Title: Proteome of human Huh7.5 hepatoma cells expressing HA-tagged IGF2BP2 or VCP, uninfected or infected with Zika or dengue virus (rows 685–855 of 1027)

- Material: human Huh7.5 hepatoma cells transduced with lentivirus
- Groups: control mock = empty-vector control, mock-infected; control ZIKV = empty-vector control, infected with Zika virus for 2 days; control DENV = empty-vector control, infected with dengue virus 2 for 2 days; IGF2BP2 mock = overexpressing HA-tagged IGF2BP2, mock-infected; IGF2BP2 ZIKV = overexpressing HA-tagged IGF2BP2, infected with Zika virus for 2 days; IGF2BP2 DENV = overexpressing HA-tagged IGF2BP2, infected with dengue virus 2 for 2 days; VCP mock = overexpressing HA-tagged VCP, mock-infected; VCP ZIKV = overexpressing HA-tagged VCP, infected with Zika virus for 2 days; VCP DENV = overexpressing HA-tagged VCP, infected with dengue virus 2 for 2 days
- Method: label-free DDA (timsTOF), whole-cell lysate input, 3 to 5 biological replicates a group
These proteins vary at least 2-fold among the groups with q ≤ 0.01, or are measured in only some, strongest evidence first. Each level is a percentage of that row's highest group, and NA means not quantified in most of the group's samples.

Gene,Accession,Description,control mock,control ZIKV,control DENV,IGF2BP2 mock,IGF2BP2 ZIKV,IGF2BP2 DENV,VCP mock,VCP ZIKV,VCP DENV
GLUL,P15104,Glutamine synthetase,80,79,44,85,100,61,68,79,42
TIMM23/TIMM23B,O14925,Mitochondrial import inner membrane translocase subunit Tim23,100,47,55,48,33,31,92,46,48
USP10,Q14694,Ubiquitin carboxyl-terminal hydrolase 10,100,64,50,99,57,50,82,57,60
MON1B,Q7L1V2,Vacuolar fusion protein MON1 homolog B,53,39,63,40,45,100,38,37,84
TRPC4AP,Q8TEL6,Short transient receptor potential channel 4-associated protein,100,NA,39,92,NA,51,62,NA,37
IDE,P14735,Insulin-degrading enzyme,47,78,84,56,91,100,68,84,99
PRR14L,Q5THK1,Protein PRR14L,48,61,56,44,56,64,53,100,61
DAAM1,Q9Y4D1,Disheveled-associated activator of morphogenesis 1,35,53,90,45,44,82,49,78,100
CZIB,Q9NWV4,CXXC motif containing zinc binding protein,45,83,70,49,100,80,51,98,88
TRMT11,Q7Z4G4,tRNA (guanine(10)-N(2))-methyltransferase TRMT11,45,63,100,48,68,92,57,65,79
TERF2,Q15554,Telomeric repeat-binding factor 2,100,56,66,89,37,64,84,51,54
AATF,Q9NY61,Protein AATF,100,61,48,67,37,55,80,52,39
EEF1A1/EEF1A1P5,P68104,Elongation factor 1-alpha 1,51,92,72,49,95,98,50,100,96
BCL2L13,Q9BXK5,Bcl-2-like protein 13,56,85,87,50,100,93,65,82,92
MCFD2,Q8NI22,Multiple coagulation factor deficiency protein 2,77,56,71,100,46,60,98,51,42
ARID1B,Q8NFD5,AT-rich interactive domain-containing protein 1B,82,62,39,82,32,NA,100,53,38
CRK,P46108,Adapter molecule crk,36,81,64,48,100,89,49,92,86
ETHE1,O95571,"Persulfide dioxygenase ETHE1, mitochondrial",51,100,90,37,46,72,65,83,63
TES,Q9UGI8,Testin,45,55,83,51,86,97,48,84,100
PIK3C2A,O00443,Phosphatidylinositol 4-phosphate 3-kinase C2 domain-containing subunit alpha,94,41,44,100,44,37,75,41,44
NOA1,Q8NC60,Nitric oxide-associated protein 1,92,45,73,71,40,49,100,35,39
TPM1,P09493,Tropomyosin alpha-1 chain,47,80,89,48,90,100,40,82,95
MPHOSPH10,O00566,U3 small nucleolar ribonucleoprotein protein MPP10,100,68,60,83,56,57,76,55,40
UBE2N,P61088,Ubiquitin-conjugating enzyme E2 N,36,86,70,45,89,78,51,100,90
TRAM1,Q15629,Translocating chain-associated membrane protein 1,52,83,100,49,63,79,54,69,87
RIOK2,Q9BVS4,Serine/threonine-protein kinase RIO2,57,47,100,61,41,64,66,32,100
UBXN4,Q92575,UBX domain-containing protein 4,73,66,100,68,64,89,53,37,56
ZNG1B,Q8IUF1,Zinc-regulated GTPase metalloprotein activator 1B,65,32,72,96,38,59,100,37,72
CFL2,Q9Y281,Cofilin-2,52,93,76,44,100,99,45,96,71
PI4KB,Q9UBF8,Phosphatidylinositol 4-kinase beta,77,43,46,91,57,NA,100,50,53
MRPL41,Q8IXM3,Large ribosomal subunit protein mL41,52,87,100,32,89,94,90,78,88
MED1,Q15648,Mediator of RNA polymerase II transcription subunit 1,100,64,54,76,43,52,73,44,64
FAHD1,Q6P587,"Oxaloacetate tautomerase FAHD1, mitochondrial",44,68,81,47,71,100,48,60,79
IL18,Q14116,Interleukin-18,NA,NA,36,NA,NA,NA,NA,100,92
NENF,Q9UMX5,Neudesin,87,52,38,100,55,48,89,56,45
SOX9,P48436,Transcription factor SOX-9,100,NA,30,83,NA,32,91,NA,NA
ATP2B2,Q01814,Plasma membrane calcium-transporting ATPase 2,100,79,66,75,57,57,75,52,43
RACK1,P63244,Small ribosomal subunit protein RACK1,52,85,76,49,76,100,62,90,80
ACSL4,O60488,Long-chain-fatty-acid--CoA ligase 4,95,63,77,100,60,84,83,38,47
GPATCH1,Q9BRR8,G patch domain-containing protein 1,48,88,87,NA,91,NA,NA,100,NA
S100A6,P06703,Protein S100-A6,NA,NA,NA,31,84,100,NA,NA,57
STAT3,P40763,Signal transducer and activator of transcription 3,48,64,82,65,100,87,45,83,91
ANAPC4,Q9UJX5,Anaphase-promoting complex subunit 4,100,60,74,98,58,47,84,51,65
SENP3,Q9H4L4,Sentrin-specific protease 3,100,35,35,89,37,52,69,60,49
ARHGAP1,Q07960,Rho GTPase-activating protein 1,43,66,58,58,100,87,46,81,68
ACSL1,P33121,Long-chain-fatty-acid--CoA ligase 1,43,61,100,38,53,73,42,65,78
FKBP14,Q9NWM8,Peptidyl-prolyl cis-trans isomerase FKBP14,92,52,100,98,39,75,95,49,48
H2AX/H2AC1/H2AC21,P16104,Histone H2AX,39,100,68,41,93,60,54,70,80
INTS7,Q9NVH2,Integrator complex subunit 7,94,56,49,100,55,66,74,51,48
PROM1,O43490,Prominin-1,74,48,48,100,67,50,98,61,52
ROMO1,P60602,Reactive oxygen species modulator 1,100,NA,NA,84,NA,NA,16,25,NA
ZNF217,O75362,Zinc finger protein 217,100,NA,34,57,NA,NA,89,NA,NA
YARS1,P54577,"Tyrosine--tRNA ligase, cytoplasmic",31,57,85,54,84,94,61,84,100
LONP2,Q86WA8,"Lon protease homolog 2, peroxisomal",100,NA,33,42,NA,NA,42,NA,NA
AKAP1,Q92667,"A-kinase anchor protein 1, mitochondrial",100,80,66,74,48,38,77,63,43
PSME2,Q9UL46,Proteasome activator complex subunit 2,54,79,86,56,96,83,48,90,100
CPSF4,O95639,Cleavage and polyadenylation specificity factor subunit 4,100,49,45,74,32,34,82,44,38
TRRAP,Q9Y4A5,Transformation/transcription domain-associated protein,100,55,67,91,51,46,91,48,50
NDUFAF7,Q7L592,"Protein arginine methyltransferase NDUFAF7, mitochondrial",100,40,65,77,32,37,90,34,50
PRPF38A,Q8NAV1,Pre-mRNA-splicing factor 38A,100,42,51,100,37,55,85,62,43
OSBPL8,Q9BZF1,Oxysterol-binding protein-related protein 8,100,66,61,86,73,52,91,62,47
PROX1,Q92786,Prospero homeobox protein 1,95,42,70,100,41,37,80,50,31
GK/GK3,P32189,Glycerol kinase,49,76,81,42,99,65,74,100,100
SLC4A7,Q9Y6M7,Sodium bicarbonate cotransporter 3,100,51,68,68,57,53,74,45,59
BRD3,Q15059,Bromodomain-containing protein 3,100,94,61,85,79,53,87,94,45
MRPL53,Q96EL3,Large ribosomal subunit protein mL53,100,63,88,86,56,39,85,64,64
AIFM2,Q9BRQ8,Ferroptosis suppressor protein 1,56,84,100,47,75,69,55,76,92
HERC4,Q5GLZ8,Probable E3 ubiquitin-protein ligase HERC4,78,39,70,100,49,49,83,33,80
RGN,Q15493,Regucalcin,60,87,83,48,84,72,60,100,98
CDC42BPA,Q5VT25,Serine/threonine-protein kinase MRCK alpha,86,46,42,100,34,55,90,47,50
FKBP8,Q14318,Peptidyl-prolyl cis-trans isomerase FKBP8,100,54,70,77,48,71,88,56,60
POLR2G,P62487,DNA-directed RNA polymerase II subunit RPB7,100,50,59,99,42,55,87,53,63
NUP210,Q8TEM1,Nuclear pore membrane glycoprotein 210,83,100,61,82,74,52,89,78,47
NT5C2,P49902,Cytosolic purine 5'-nucleotidase,46,66,70,60,89,80,58,82,100
PRKAG1,P54619,5'-AMP-activated protein kinase subunit gamma-1,50,77,64,71,100,69,56,90,84
CRTAP,O75718,Cartilage-associated protein,85,67,62,96,66,61,100,60,45
INSR,P06213,Insulin receptor,100,41,56,63,44,37,75,53,49
PDS5B,Q9NTI5,Sister chromatid cohesion protein PDS5 homolog B,100,70,54,96,65,36,77,70,47
PLCB1,Q9NQ66,"1-phosphatidylinositol 4,5-bisphosphate phosphodiesterase beta-1",100,44,64,96,46,56,92,53,51
OGA,O60502,Protein O-GlcNAcase,100,39,69,87,44,45,86,37,56
DUSP3,P51452,Dual specificity protein phosphatase 3,41,66,77,59,90,100,54,80,89
MTA1,Q13330,Metastasis-associated protein MTA1,97,57,47,100,47,52,85,51,47
GDI1,P31150,Rab GDP dissociation inhibitor alpha,49,89,85,47,87,99,48,96,100
CDK2,P24941,Cyclin-dependent kinase 2,88,50,57,95,57,47,100,55,76
HDGFL2,Q7Z4V5,Hepatoma-derived growth factor-related protein 2,60,91,39,65,93,48,54,100,75
POGZ,Q7Z3K3,Pogo transposable element with ZNF domain,100,52,45,64,39,32,72,64,47
GTF3C1,Q12789,General transcription factor 3C polypeptide 1,100,46,50,75,47,41,76,40,39
SRPRA,P08240,Signal recognition particle receptor subunit alpha,55,66,100,49,56,89,52,54,75
DNAJB1,P25685,DnaJ homolog subfamily B member 1,51,69,83,48,69,87,49,68,100
HOOK1,Q9UJC3,Protein Hook homolog 1,89,41,78,93,49,66,91,38,100
GPATCH4,Q5T3I0,G patch domain-containing protein 4,62,64,88,53,39,69,100,43,47
PALMD,Q9NP74,Palmdelphin,NA,69,57,43,100,65,36,58,60
CAST,P20810,Calpastatin,48,66,70,60,100,89,59,90,97
PTPA,Q15257,Serine/threonine-protein phosphatase 2A activator,50,91,93,53,100,99,59,99,92
NAT14,Q8WUY8,Probable N-acetyltransferase 14,100,41,NA,69,NA,NA,75,42,NA
LASP1,Q14847,LIM and SH3 domain protein 1,38,72,73,38,78,100,37,91,79
SMAP1,Q8IYB5,Stromal membrane-associated protein 1,41,84,85,61,80,89,64,100,86
FKBP10,Q96AY3,Peptidyl-prolyl cis-trans isomerase FKBP10,100,50,49,93,39,37,99,49,37
SLC2A8,Q9NY64,"Solute carrier family 2, facilitated glucose transporter member 8",45,100,47,36,77,NA,54,95,92
LPIN2,Q92539,Phosphatidate phosphatase LPIN2,45,NA,91,46,NA,100,43,NA,81
MGAT1,P26572,"Alpha-1,3-mannosyl-glycoprotein 2-beta-N-acetylglucosaminyltransferase",97,75,66,83,67,58,100,62,48
DUT,P33316,"Deoxyuridine 5'-triphosphate nucleotidohydrolase, mitochondrial",47,55,71,68,36,39,100,45,49
GSTP1,P09211,Glutathione S-transferase P,45,84,90,57,100,99,58,99,94
RBM4,Q9BWF3,RNA-binding protein 4,100,64,77,88,42,62,90,49,67
NDUFA8,P51970,NADH dehydrogenase [ubiquinone] 1 alpha subcomplex subunit 8,100,61,63,77,52,41,84,59,52
SEPHS2,Q99611,"Selenide, water dikinase 2",35,86,86,44,89,78,48,80,100
ANGEL2,Q5VTE6,Protein angel homolog 2,82,NA,71,100,49,36,79,78,88
TMA16,Q96EY4,Translation machinery-associated protein 16,100,56,49,85,44,46,85,54,51
PMM2,O15305,Phosphomannomutase 2,47,83,81,52,87,100,55,84,91
UBR2,Q8IWV8,E3 ubiquitin-protein ligase UBR2,100,34,71,92,NA,NA,75,NA,54
VPS33A,Q96AX1,Vacuolar protein sorting-associated protein 33A,64,46,69,100,67,73,64,53,71
TOP3A,Q13472,DNA topoisomerase 3-alpha,100,49,53,97,41,80,96,49,41
SRSF2,Q01130,Serine/arginine-rich splicing factor 2,35,92,71,37,100,90,53,96,89
TAGLN2,P37802,Transgelin-2,36,69,67,40,83,88,41,100,99
ALDOC,P09972,Fructose-bisphosphate aldolase C,66,100,49,60,72,48,38,61,52
QSOX2,Q6ZRP7,Sulfhydryl oxidase 2,100,69,75,88,62,57,94,59,46
ATG9A,Q7Z3C6,Autophagy-related protein 9A,100,46,NA,59,41,NA,68,44,NA
SMIM20,Q8N5G0,Small integral membrane protein 20,100,61,71,59,40,42,80,50,53
PLXNB1,O43157,Plexin-B1,100,64,67,93,58,57,78,45,46
CDK9,P50750,Cyclin-dependent kinase 9,98,55,67,100,51,75,90,47,67
MRPS15,P82914,Small ribosomal subunit protein uS15m,100,61,81,78,47,50,81,39,55
GOLGA8A/GOLGA8B,A7E2F4,Golgin subfamily A member 8A,NA,NA,67,NA,NA,58,NA,NA,100
SRSF6,Q13247,Serine/arginine-rich splicing factor 6,49,92,75,57,100,88,62,85,75
CDK12,Q9NYV4,Cyclin-dependent kinase 12,98,51,66,100,48,65,100,42,71
ABHD5,Q8WTS1,1-acylglycerol-3-phosphate O-acyltransferase ABHD5,81,81,100,58,39,83,68,54,95
PFDN2,Q9UHV9,Prefoldin subunit 2,34,75,88,45,77,100,52,73,96
H2AC6/H2AC25/H2AC4,Q93077,Histone H2A type 1-C,54,100,64,49,71,59,50,76,58
KRT8,P05787,"Keratin, type II cytoskeletal 8",53,81,100,49,79,96,57,83,95
PHB1,P35232,Prohibitin 1,68,99,91,44,81,70,77,100,88
TAX1BP1,Q86VP1,Tax1-binding protein 1,44,NA,57,52,35,47,50,NA,100
FNDC3A,Q9Y2H6,Fibronectin type-III domain-containing protein 3A,62,60,100,64,63,91,61,46,79
SEC24D,O94855,Protein transport protein Sec24D,44,58,82,61,77,89,47,64,100
UBFD1,O14562,Ubiquitin domain-containing protein UBFD1,45,77,76,57,100,98,57,89,90
ATP2C1,P98194,Calcium-transporting ATPase type 2C member 1,100,60,54,85,66,50,93,60,56
CSTF2T,Q9H0L4,Cleavage stimulation factor subunit 2 tau variant,100,63,80,89,43,91,87,46,63
ZC3HC1,Q86WB0,Zinc finger C3HC-type protein 1,100,55,62,78,61,36,82,48,52
ITFG1,Q8TB96,T-cell immunomodulatory protein,93,62,62,100,78,71,94,60,46
FBL,P22087,rRNA 2'-O-methyltransferase fibrillarin,57,100,65,53,89,58,52,90,47
PTPRF,P10586,Receptor-type tyrosine-protein phosphatase F,100,63,72,97,72,79,98,54,49
H2BC9/H2BC15/H2BC4/…,Q93079,Histone H2B type 1-H,53,100,73,49,69,64,49,88,58
FBXO30,Q8TB52,F-box only protein 30,100,NA,NA,73,NA,36,65,NA,NA
CPVL,Q9H3G5,Probable serine carboxypeptidase CPVL,97,57,53,73,36,40,100,52,56
HYOU1,Q9Y4L1,Hypoxia up-regulated protein 1,52,60,100,47,51,87,54,49,73
EHD4,Q9H223,EH domain-containing protein 4,48,69,90,47,74,92,57,97,100
STX2,P32856,Syntaxin-2,100,NA,NA,62,37,NA,69,NA,NA
USP11,P51784,Ubiquitin carboxyl-terminal hydrolase 11,84,42,50,100,51,47,68,58,56
CLCN5,P51795,H(+)/Cl(-) exchange transporter 5,75,55,36,78,100,53,78,46,37
MTR,Q99707,Methionine synthase,81,NA,NA,100,NA,NA,83,NA,36
ETF1,P62495,Eukaryotic peptide chain release factor subunit 1,49,68,79,51,96,100,43,85,80
MED22,Q15528,Mediator of RNA polymerase II transcription subunit 22,100,61,64,94,51,61,76,37,40
XPNPEP1,Q9NQW7,Xaa-Pro aminopeptidase 1,50,71,72,49,85,100,53,77,92
TNPO2,O14787,Transportin-2,60,100,50,69,99,39,59,99,64
POLD2,P49005,DNA polymerase delta subunit 2,89,62,50,94,55,57,100,54,61
PDE3A,Q14432,"cGMP-inhibited 3',5'-cyclic phosphodiesterase 3A",57,67,47,85,100,85,64,76,59
RABAC1,Q9UI14,Prenylated Rab acceptor protein 1,46,45,96,44,47,100,56,37,76
DDAH1,O94760,"N(G),N(G)-dimethylarginine dimethylaminohydrolase 1",71,82,86,50,62,65,67,100,95
DDX39A,O00148,ATP-dependent RNA helicase DDX39A,74,47,85,96,49,100,79,53,92
ANP32E,Q9BTT0,Acidic leucine-rich nuclear phosphoprotein 32 family member E,56,95,79,43,100,91,57,89,83
GTF3C2,Q8WUA4,General transcription factor 3C polypeptide 2,100,60,61,85,51,41,88,46,52
CLN3,Q13286,Battenin,100,NA,NA,85,NA,NA,79,NA,40
RICTOR,Q6R327,Rapamycin-insensitive companion of mTOR,87,43,68,100,58,50,81,63,68
AKAP9,Q99996,A-kinase anchor protein 9,81,43,41,100,57,54,75,45,47
MED24,O75448,Mediator of RNA polymerase II transcription subunit 24,100,70,66,94,50,49,95,51,58
C11orf98,E9PRG8,Uncharacterized protein C11orf98,91,62,78,100,56,64,97,43,63
MAN1A2,O60476,"Mannosyl-oligosaccharide 1,2-alpha-mannosidase IB",100,55,47,92,63,49,73,58,40
WASF2,Q9Y6W5,Actin-binding protein WASF2,43,85,74,61,92,100,65,76,99
TXNDC17,Q9BRA2,Thioredoxin domain-containing protein 17,48,79,67,51,100,90,52,89,85
ATP13A1,Q9HD20,Endoplasmic reticulum transmembrane helix translocase,96,78,53,76,72,58,100,79,49
TPI1,P60174,Triosephosphate isomerase,57,84,72,46,71,100,50,100,82
RPL24,P83731,Large ribosomal subunit protein eL24,55,81,65,37,77,90,54,100,74
BCAP31,P51572,B-cell receptor-associated protein 31,100,80,59,99,78,58,95,77,49